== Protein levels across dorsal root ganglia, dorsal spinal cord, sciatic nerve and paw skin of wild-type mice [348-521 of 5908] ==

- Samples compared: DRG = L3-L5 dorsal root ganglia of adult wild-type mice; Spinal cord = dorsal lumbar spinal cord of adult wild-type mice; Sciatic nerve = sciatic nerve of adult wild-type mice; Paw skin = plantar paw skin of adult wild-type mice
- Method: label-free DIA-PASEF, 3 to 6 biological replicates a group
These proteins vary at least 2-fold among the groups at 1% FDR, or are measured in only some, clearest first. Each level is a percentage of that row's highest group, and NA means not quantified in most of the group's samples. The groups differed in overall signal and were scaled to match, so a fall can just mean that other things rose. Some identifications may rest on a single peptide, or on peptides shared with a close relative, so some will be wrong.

- Hspg2 (Basement membrane-specific heparan sulfate proteoglycan core protein): DRG = 54, Spinal cord = 7, Sciatic nerve = 100, Paw skin = 10
- Nova1 (RNA-binding protein Nova-1): DRG = 6, Spinal cord = 100, Sciatic nerve = 7, Paw skin = 5
- Gstm2 (Glutathione S-transferase Mu 2): DRG = 23, Spinal cord = 7, Sciatic nerve = 100, Paw skin = 83
- Hspa1a/Hspa1b (Heat shock 70 kDa protein 1A): DRG = 13, Spinal cord = 6, Sciatic nerve = 18, Paw skin = 100
- Agpat4 (1-acyl-sn-glycerol-3-phosphate acyltransferase delta): DRG = 7, Spinal cord = 8, Sciatic nerve = 100, Paw skin = 64
- Tagln3 (Transgelin-3): DRG = 19, Spinal cord = 100, Sciatic nerve = 37, Paw skin = 6
- Nbea (Neurobeachin): DRG = 16, Spinal cord = 100, Sciatic nerve = 74, Paw skin = 6
- Nedd4 (E3 ubiquitin-protein ligase NEDD4): DRG = 100, Spinal cord = 9, Sciatic nerve = 30, Paw skin = 65
- Ncam2 (Neural cell adhesion molecule 2): DRG = 27, Spinal cord = 100, Sciatic nerve = 10, Paw skin = 6
- Serpind1 (Heparin cofactor 2): DRG = 34, Spinal cord = 6, Sciatic nerve = 95, Paw skin = 100
- H2ac11/H2ac12/H2ac13/… (Histone H2A type 1-G): DRG = 11, Spinal cord = 2, Sciatic nerve = 1, Paw skin = 100
- Wdr7 (WD repeat-containing protein 7): DRG = 40, Spinal cord = 100, Sciatic nerve = 44, Paw skin = 8
- Trip6 (Thyroid receptor-interacting protein 6): DRG = 3, Spinal cord = NA, Sciatic nerve = 5, Paw skin = 100
- Fam120b (Constitutive coactivator of peroxisome proliferator-activated receptor gamma): DRG = 19, Spinal cord = 100, Sciatic nerve = 15, Paw skin = 6
- Eno2 (Gamma-enolase): DRG = 26, Spinal cord = 100, Sciatic nerve = 37, Paw skin = 5
- Sntb1 (Beta-1-syntrophin): DRG = 63, Spinal cord = 9, Sciatic nerve = 100, Paw skin = 8
- Ddc (Aromatic-L-amino-acid decarboxylase): DRG = 5, Spinal cord = 100, Sciatic nerve = 18, Paw skin = NA
- Myof (Myoferlin): DRG = 13, Spinal cord = 6, Sciatic nerve = 86, Paw skin = 100
- Itih1 (Inter-alpha-trypsin inhibitor heavy chain H1): DRG = 58, Spinal cord = 5, Sciatic nerve = 100, Paw skin = 50
- Anxa3 (Annexin A3): DRG = 19, Spinal cord = 8, Sciatic nerve = 100, Paw skin = 11
- Lgi3 (Leucine-rich repeat LGI family member 3): DRG = 21, Spinal cord = 100, Sciatic nerve = 59, Paw skin = 4
- Ca3 (Carbonic anhydrase 3): DRG = 8, Spinal cord = 3, Sciatic nerve = 100, Paw skin = 86
- Tmod3 (Tropomodulin-3): DRG = 34, Spinal cord = 9, Sciatic nerve = 100, Paw skin = 84
- Ptk7 (Inactive tyrosine-protein kinase 7): DRG = 100, Spinal cord = 22, Sciatic nerve = 7, Paw skin = 75
- Kyat1 (Kynurenine--oxoglutarate transaminase 1): DRG = 8, Spinal cord = 21, Sciatic nerve = 19, Paw skin = 100
- Nadk2 (NAD kinase 2, mitochondrial): DRG = 14, Spinal cord = 100, Sciatic nerve = 19, Paw skin = 10
- Cnp (2',3'-cyclic-nucleotide 3'-phosphodiesterase): DRG = 36, Spinal cord = 100, Sciatic nerve = 73, Paw skin = 6
- S100a10 (Protein S100-A10): DRG = 34, Spinal cord = 6, Sciatic nerve = 100, Paw skin = 34
- Fermt3 (Fermitin family homolog 3): DRG = 7, Spinal cord = 5, Sciatic nerve = 10, Paw skin = 100
- Aqp4 (Aquaporin-4): DRG = 3, Spinal cord = 100, Sciatic nerve = NA, Paw skin = NA
- Adh1 (Alcohol dehydrogenase 1): DRG = 14, Spinal cord = 5, Sciatic nerve = 39, Paw skin = 100
- Colgalt1 (Procollagen galactosyltransferase 1): DRG = 70, Spinal cord = 8, Sciatic nerve = 100, Paw skin = 66
- Dpysl2 (Dihydropyrimidinase-related protein 2): DRG = 41, Spinal cord = 96, Sciatic nerve = 100, Paw skin = 6
- Ca13 (Carbonic anhydrase 13): DRG = 14, Spinal cord = 5, Sciatic nerve = 25, Paw skin = 100
- Hapln2 (Hyaluronan and proteoglycan link protein 2): DRG = 1, Spinal cord = 100, Sciatic nerve = NA, Paw skin = NA
- Ppfibp1 (Liprin-beta-1): DRG = 100, Spinal cord = 10, Sciatic nerve = 97, Paw skin = 79
- Ndrg1 (Protein NDRG1): DRG = 43, Spinal cord = 28, Sciatic nerve = 100, Paw skin = 7
- Epb41l2 (Band 4.1-like protein 2): DRG = 45, Spinal cord = 26, Sciatic nerve = 100, Paw skin = 7
- Pxn (Paxillin): DRG = 37, Spinal cord = 6, Sciatic nerve = 100, Paw skin = 21
- Acad10 (Acyl-CoA dehydrogenase family member 10): DRG = 10, Spinal cord = 9, Sciatic nerve = 100, Paw skin = 49
- Cpe (Carboxypeptidase E): DRG = 29, Spinal cord = 100, Sciatic nerve = 17, Paw skin = 7
- Mylk (Myosin light chain kinase, smooth muscle): DRG = 27, Spinal cord = 8, Sciatic nerve = 100, Paw skin = 90
- Eepd1 (Endonuclease/exonuclease/phosphatase family domain-containing protein 1): DRG = 100, Spinal cord = 48, Sciatic nerve = 47, Paw skin = 7
- Ctsl (Procathepsin L): DRG = 100, Spinal cord = 11, Sciatic nerve = 6, Paw skin = 19
- Pgbd5 (PiggyBac transposable element-derived protein 5): DRG = 8, Spinal cord = 100, Sciatic nerve = 7, Paw skin = NA
- Ncs1 (Neuronal calcium sensor 1): DRG = 25, Spinal cord = 100, Sciatic nerve = 29, Paw skin = 7
- Sv2a (Synaptic vesicle glycoprotein 2A): DRG = 2, Spinal cord = 100, Sciatic nerve = NA, Paw skin = NA
- Them4 (Acyl-coenzyme A thioesterase THEM4): DRG = 40, Spinal cord = 100, Sciatic nerve = 33, Paw skin = 8
- Ncald (Neurocalcin-delta): DRG = 83, Spinal cord = 100, Sciatic nerve = 34, Paw skin = 5
- Pml (Protein PML): DRG = 55, Spinal cord = 8, Sciatic nerve = 100, Paw skin = 80
- Acadsb (Short/branched chain specific acyl-CoA dehydrogenase, mitochondrial): DRG = 8, Spinal cord = 13, Sciatic nerve = 12, Paw skin = 100
- Mrpl2 (Large ribosomal subunit protein uL2m): DRG = 23, Spinal cord = 100, Sciatic nerve = 4, Paw skin = NA
- Faim (Fas apoptotic inhibitory molecule 1): DRG = 11, Spinal cord = 6, Sciatic nerve = 100, Paw skin = 10
- Glul (Glutamine synthetase): DRG = 28, Spinal cord = 100, Sciatic nerve = 16, Paw skin = 7
- Sowahc (Ankyrin repeat domain-containing protein SOWAHC): DRG = 10, Spinal cord = 5, Sciatic nerve = 20, Paw skin = 100
- Kcnab1 (Voltage-gated potassium channel subunit beta-1): DRG = 28, Spinal cord = 100, Sciatic nerve = 6, Paw skin = NA
- Bzw2: DRG = 11, Spinal cord = 6, Sciatic nerve = 8, Paw skin = 100
- Apob (Apolipoprotein B-100): DRG = 2, Spinal cord = 3, Sciatic nerve = 29, Paw skin = 100
- Eif4g3 (Eukaryotic translation initiation factor 4 gamma 3): DRG = 44, Spinal cord = 100, Sciatic nerve = 10, Paw skin = 14
- Sipa1l3 (Signal-induced proliferation-associated 1-like protein 3): DRG = NA, Spinal cord = 4, Sciatic nerve = 100, Paw skin = 5
- Alg2 (Alpha-1,3/1,6-mannosyltransferase ALG2): DRG = 100, Spinal cord = 86, Sciatic nerve = 23, Paw skin = 11
- Pals2 (Protein PALS2): DRG = 46, Spinal cord = 99, Sciatic nerve = 100, Paw skin = 7
- Dmd (Dystrophin): DRG = 34, Spinal cord = 7, Sciatic nerve = 100, Paw skin = 7
- Kank2 (KN motif and ankyrin repeat domain-containing protein 2): DRG = 47, Spinal cord = 8, Sciatic nerve = 100, Paw skin = 71
- Prxl2a (Peroxiredoxin-like 2A): DRG = 19, Spinal cord = 100, Sciatic nerve = 10, Paw skin = 12
- Eif2b1 (Translation initiation factor eIF2B subunit alpha): DRG = 14, Spinal cord = 100, Sciatic nerve = 8, Paw skin = 15
- Arhgef40 (Rho guanine nucleotide exchange factor 40): DRG = 40, Spinal cord = 9, Sciatic nerve = 100, Paw skin = NA
- Syne1 (Nesprin-1): DRG = 29, Spinal cord = 100, Sciatic nerve = 19, Paw skin = 11
- Atp6v0a1 (V-type proton ATPase 116 kDa subunit a 1): DRG = 14, Spinal cord = 100, Sciatic nerve = 11, Paw skin = 12
- Sod3 (Extracellular superoxide dismutase [Cu-Zn]): DRG = 39, Spinal cord = 8, Sciatic nerve = 90, Paw skin = 100
- Col7a1 (Collagen alpha-1(VII) chain): DRG = NA, Spinal cord = 2, Sciatic nerve = NA, Paw skin = 100
- Sipa1l1 (Signal-induced proliferation-associated 1-like protein 1): DRG = 15, Spinal cord = 16, Sciatic nerve = 100, Paw skin = 8
- Rufy3 (Protein RUFY3): DRG = 85, Spinal cord = 69, Sciatic nerve = 100, Paw skin = 9
- Plxdc2 (Plexin domain-containing protein 2): DRG = 32, Spinal cord = 9, Sciatic nerve = 100, Paw skin = 37
- Sepsecs (O-phosphoseryl-tRNA(Sec) selenium transferase): DRG = 10, Spinal cord = 100, Sciatic nerve = 15, Paw skin = 13
- Dpp10/Dpp6 (Inactive dipeptidyl peptidase 10): DRG = 13, Spinal cord = 100, Sciatic nerve = 9, Paw skin = NA
- Parp3 (Protein mono-ADP-ribosyltransferase PARP3): DRG = 38, Spinal cord = 8, Sciatic nerve = 83, Paw skin = 100
- Slc6a5 (Sodium- and chloride-dependent glycine transporter 2): DRG = 3, Spinal cord = 100, Sciatic nerve = NA, Paw skin = NA
- Gdpd1 (Lysophospholipase D GDPD1): DRG = 73, Spinal cord = 100, Sciatic nerve = 29, Paw skin = 10
- Syne2 (Nesprin-2): DRG = 90, Spinal cord = 11, Sciatic nerve = 83, Paw skin = 100
- Lmna (Prelamin-A/C): DRG = 36, Spinal cord = 8, Sciatic nerve = 62, Paw skin = 100
- Lss (Lanosterol synthase): DRG = 12, Spinal cord = 7, Sciatic nerve = 14, Paw skin = 100
- Lama3 (Laminin subunit alpha-3): DRG = 5, Spinal cord = NA, Sciatic nerve = 7, Paw skin = 100
- Ctsh (Pro-cathepsin H): DRG = 14, Spinal cord = 7, Sciatic nerve = 42, Paw skin = 100
- Slc25a25 (Mitochondrial adenyl nucleotide antiporter SLC25A25): DRG = 41, Spinal cord = 100, Sciatic nerve = 13, Paw skin = 6
- Prrt2 (Proline-rich transmembrane protein 2): DRG = 6, Spinal cord = 100, Sciatic nerve = 6, Paw skin = NA
- Esd (S-formylglutathione hydrolase): DRG = 64, Spinal cord = 100, Sciatic nerve = 29, Paw skin = 9
- Camk2a/Camk2b/Camk2d/… (Calcium/calmodulin-dependent protein kinase type II subunit alpha): DRG = 56, Spinal cord = 100, Sciatic nerve = 45, Paw skin = 7
- Aspn (Asporin): DRG = 5, Spinal cord = NA, Sciatic nerve = 100, Paw skin = 82
- Cav2 (Caveolin-2): DRG = 35, Spinal cord = 6, Sciatic nerve = 100, Paw skin = 23
- Mblac2 (Acyl-coenzyme A thioesterase MBLAC2): DRG = 38, Spinal cord = 100, Sciatic nerve = 56, Paw skin = 6
- Nolc1 (Nucleolar and coiled-body phosphoprotein 1): DRG = 15, Spinal cord = 8, Sciatic nerve = 10, Paw skin = 100
- Gfm1 (Elongation factor G, mitochondrial): DRG = 45, Spinal cord = 100, Sciatic nerve = 11, Paw skin = 8
- Negr1 (Neuronal growth regulator 1): DRG = 5, Spinal cord = 100, Sciatic nerve = 20, Paw skin = NA
- Lgals1 (Galectin-1): DRG = 49, Spinal cord = 8, Sciatic nerve = 100, Paw skin = 20
- Mapre3 (Microtubule-associated protein RP/EB family member 3): DRG = 31, Spinal cord = 100, Sciatic nerve = 32, Paw skin = 8
- Anp32a (Acidic leucine-rich nuclear phosphoprotein 32 family member A): DRG = 11, Spinal cord = 10, Sciatic nerve = 9, Paw skin = 100
- Polr2g (DNA-directed RNA polymerase II subunit RPB7): DRG = 100, Spinal cord = 10, Sciatic nerve = 7, Paw skin = 34
- Flnb (Filamin-B): DRG = 47, Spinal cord = 9, Sciatic nerve = 100, Paw skin = 48
- Gpr37 (Prosaposin receptor GPR37): DRG = 4, Spinal cord = 100, Sciatic nerve = NA, Paw skin = NA
- Ndufb3 (NADH dehydrogenase [ubiquinone] 1 beta subcomplex subunit 3): DRG = 46, Spinal cord = 100, Sciatic nerve = 14, Paw skin = 4
- Ak4 (Adenylate kinase 4, mitochondrial): DRG = 6, Spinal cord = 100, Sciatic nerve = 8, Paw skin = 10
- Xdh (Xanthine dehydrogenase/oxidase): DRG = 14, Spinal cord = 7, Sciatic nerve = 60, Paw skin = 100
- Cox6c (Cytochrome c oxidase subunit 6C): DRG = 96, Spinal cord = 100, Sciatic nerve = 96, Paw skin = 4
- Ston2 (Stonin-2): DRG = 14, Spinal cord = 100, Sciatic nerve = 18, Paw skin = 7
- Nedd4l (E3 ubiquitin-protein ligase NEDD4-like): DRG = 79, Spinal cord = 55, Sciatic nerve = 100, Paw skin = 8
- Camk2g (Calcium/calmodulin-dependent protein kinase type II subunit gamma): DRG = 57, Spinal cord = 100, Sciatic nerve = 46, Paw skin = 9
- S100a16 (Protein S100-A16): DRG = 5, Spinal cord = 11, Sciatic nerve = 8, Paw skin = 100
- Pdlim2 (PDZ and LIM domain protein 2): DRG = 7, Spinal cord = 11, Sciatic nerve = 20, Paw skin = 100
- Ndufa1 (NADH dehydrogenase [ubiquinone] 1 alpha subcomplex subunit 1): DRG = 13, Spinal cord = 100, Sciatic nerve = 13, Paw skin = 5
- Dcaf8 (DDB1- and CUL4-associated factor 8): DRG = 15, Spinal cord = 7, Sciatic nerve = 9, Paw skin = 100
- Casp1 (Caspase-1): DRG = 14, Spinal cord = 5, Sciatic nerve = 13, Paw skin = 100
- Arfgap3 (ADP-ribosylation factor GTPase-activating protein 3): DRG = 100, Spinal cord = 56, Sciatic nerve = 29, Paw skin = 10
- Septin6 (Septin-6): DRG = 18, Spinal cord = 100, Sciatic nerve = 8, Paw skin = 8
- Zyx (Zyxin): DRG = 14, Spinal cord = 10, Sciatic nerve = 100, Paw skin = 17
- Smarcc1/Smarcc2 (SWI/SNF complex subunit SMARCC1): DRG = 100, Spinal cord = 7, Sciatic nerve = NA, Paw skin = 26
- Dpp4 (Dipeptidyl peptidase 4): DRG = 13, Spinal cord = 6, Sciatic nerve = 100, Paw skin = 19
- Syn1/Syn2 (Synapsin-1): DRG = 6, Spinal cord = 100, Sciatic nerve = 8, Paw skin = 7
- Camkk2 (Calcium/calmodulin-dependent protein kinase kinase 2): DRG = 9, Spinal cord = 100, Sciatic nerve = 9, Paw skin = NA
- Gmfb (Glia maturation factor beta): DRG = 19, Spinal cord = 25, Sciatic nerve = 100, Paw skin = 9
- Cfd (Complement factor D): DRG = 11, Spinal cord = 3, Sciatic nerve = 100, Paw skin = 28
- Hapln4 (Hyaluronan and proteoglycan link protein 4): DRG = 3, Spinal cord = 100, Sciatic nerve = NA, Paw skin = NA
- Slc17a6 (Vesicular glutamate transporter 2): DRG = 12, Spinal cord = 100, Sciatic nerve = 6, Paw skin = 6
- Ckb (Creatine kinase B-type): DRG = 33, Spinal cord = 100, Sciatic nerve = 68, Paw skin = 8
- Irak4 (Interleukin-1 receptor-associated kinase 4): DRG = 6, Spinal cord = NA, Sciatic nerve = 27, Paw skin = 100
- Prkcd (Protein kinase C delta type): DRG = 100, Spinal cord = 11, Sciatic nerve = 28, Paw skin = 19
- Uck1 (Uridine-cytidine kinase 1): DRG = 34, Spinal cord = 100, Sciatic nerve = 26, Paw skin = 7
- Sh3gl1/Sh3gl2 (Endophilin-A2): DRG = 12, Spinal cord = 100, Sciatic nerve = 22, Paw skin = 8
- Gad1 (Glutamate decarboxylase 1): DRG = 4, Spinal cord = 100, Sciatic nerve = 4, Paw skin = 8
- Gart (Trifunctional purine biosynthetic protein adenosine-3): DRG = 10, Spinal cord = 100, Sciatic nerve = 24, Paw skin = 27
- Stxbp1 (Syntaxin-binding protein 1): DRG = 15, Spinal cord = 100, Sciatic nerve = 28, Paw skin = 7
- Prr5 (Proline-rich protein 5): DRG = NA, Spinal cord = 3, Sciatic nerve = 100, Paw skin = NA
- Lpp (Lipoma-preferred partner homolog): DRG = 32, Spinal cord = 10, Sciatic nerve = 83, Paw skin = 100
- Mthfr (Methylenetetrahydrofolate reductase (NADPH)): DRG = 13, Spinal cord = 4, Sciatic nerve = 100, Paw skin = 6
- Ly6h (Lymphocyte antigen 6H): DRG = 5, Spinal cord = 100, Sciatic nerve = 3, Paw skin = NA
- Rpl7 (Large ribosomal subunit protein uL30): DRG = 59, Spinal cord = 27, Sciatic nerve = 10, Paw skin = 100
- Septin2 (Septin-2): DRG = 23, Spinal cord = 20, Sciatic nerve = 100, Paw skin = 10
- Abca6/Abca9 (ATP-binding cassette sub-family A member 6): DRG = 66, Spinal cord = 8, Sciatic nerve = 100, Paw skin = 23
- Lamp5 (Lysosome-associated membrane glycoprotein 5): DRG = 2, Spinal cord = 100, Sciatic nerve = 5, Paw skin = NA
- Mtch1 (Mitochondrial carrier homolog 1): DRG = 70, Spinal cord = 100, Sciatic nerve = 36, Paw skin = 10
- Rabggta (Geranylgeranyl transferase type-2 subunit alpha): DRG = 12, Spinal cord = 44, Sciatic nerve = 100, Paw skin = 14
- Plcg2 (1-phosphatidylinositol 4,5-bisphosphate phosphodiesterase gamma-2): DRG = 13, Spinal cord = 5, Sciatic nerve = 17, Paw skin = 100
- Col12a1 (Collagen alpha-1(XII) chain): DRG = 93, Spinal cord = 9, Sciatic nerve = 100, Paw skin = 56
- Prkra (Interferon-inducible double-stranded RNA-dependent protein kinase activator A): DRG = 75, Spinal cord = 100, Sciatic nerve = 10, Paw skin = 15
- Frzb (Secreted frizzled-related protein 3): DRG = 19, Spinal cord = 5, Sciatic nerve = 100, Paw skin = NA
- Ascc3 (Activating signal cointegrator 1 complex subunit 3): DRG = 100, Spinal cord = 9, Sciatic nerve = 8, Paw skin = 60
- Pitpnm2 (Membrane-associated phosphatidylinositol transfer protein 2): DRG = 100, Spinal cord = 29, Sciatic nerve = 24, Paw skin = 9
- Mapk14 (Mitogen-activated protein kinase 14): DRG = 24, Spinal cord = 6, Sciatic nerve = 53, Paw skin = 100
- Col4a1 (Collagen alpha-1(IV) chain): DRG = 100, Spinal cord = 15, Sciatic nerve = 27, Paw skin = 4
- Lyar (Cell growth-regulating nucleolar protein): DRG = 6, Spinal cord = 100, Sciatic nerve = NA, Paw skin = 17
- Mrps5 (Small ribosomal subunit protein uS5m): DRG = 20, Spinal cord = 25, Sciatic nerve = 8, Paw skin = 100
- Hdhd2 (Haloacid dehalogenase-like hydrolase domain-containing protein 2): DRG = 45, Spinal cord = 100, Sciatic nerve = 86, Paw skin = 10
- Bri3bp (BRI3-binding protein): DRG = 64, Spinal cord = 100, Sciatic nerve = 9, Paw skin = 24
- Tmem43 (Transmembrane protein 43): DRG = 21, Spinal cord = 10, Sciatic nerve = 41, Paw skin = 100
- Emilin2 (EMILIN-2): DRG = 8, Spinal cord = 17, Sciatic nerve = 100, Paw skin = 100
- Cds2 (Phosphatidate cytidylyltransferase 2): DRG = 100, Spinal cord = 63, Sciatic nerve = 17, Paw skin = 8
- Psmd2 (26S proteasome non-ATPase regulatory subunit 2): DRG = 28, Spinal cord = 16, Sciatic nerve = 11, Paw skin = 100
- Dlg2 (Disks large homolog 2): DRG = 16, Spinal cord = 100, Sciatic nerve = 10, Paw skin = 27
- Fam83h (Protein FAM83H): DRG = 2, Spinal cord = NA, Sciatic nerve = NA, Paw skin = 100
- Nup155 (Nuclear pore complex protein Nup155): DRG = 85, Spinal cord = 53, Sciatic nerve = 13, Paw skin = 100
- Daam2 (Disheveled-associated activator of morphogenesis 2): DRG = 16, Spinal cord = 100, Sciatic nerve = 20, Paw skin = 10
- Gan (Gigaxonin): DRG = 16, Spinal cord = 9, Sciatic nerve = 13, Paw skin = 100
- Dpysl3 (Dihydropyrimidinase-related protein 3): DRG = 45, Spinal cord = 49, Sciatic nerve = 100, Paw skin = 10
- Gnb1 (Guanine nucleotide-binding protein G(I)/G(S)/G(T) subunit beta-1): DRG = 38, Spinal cord = 100, Sciatic nerve = 39, Paw skin = 6
- P2rx7 (P2X purinoceptor 7): DRG = 38, Spinal cord = 13, Sciatic nerve = 100, Paw skin = 9
- Polb (DNA polymerase beta): DRG = 8, Spinal cord = 4, Sciatic nerve = NA, Paw skin = 100
- Ephb3 (Ephrin type-B receptor 3): DRG = 10, Spinal cord = 9, Sciatic nerve = 100, Paw skin = 67
- Atp5if1 (ATPase inhibitor, mitochondrial): DRG = 48, Spinal cord = 100, Sciatic nerve = 27, Paw skin = 4
- Pura (Transcriptional activator protein Pur-alpha): DRG = 100, Spinal cord = 61, Sciatic nerve = 18, Paw skin = 11
- Srsf6 (Serine/arginine-rich splicing factor 6): DRG = 63, Spinal cord = 26, Sciatic nerve = 8, Paw skin = 100
- Ace2 (Angiotensin-converting enzyme 2): DRG = 10, Spinal cord = 10, Sciatic nerve = 10, Paw skin = 100
- Mtfp1 (Mitochondrial fission process protein 1): DRG = 14, Spinal cord = 100, Sciatic nerve = 4, Paw skin = NA
- Dmtn (Dematin): DRG = 35, Spinal cord = 84, Sciatic nerve = 100, Paw skin = 9
- Eps8l1 (Epidermal growth factor receptor kinase substrate 8-like protein 1): DRG = NA, Spinal cord = 1, Sciatic nerve = NA, Paw skin = 100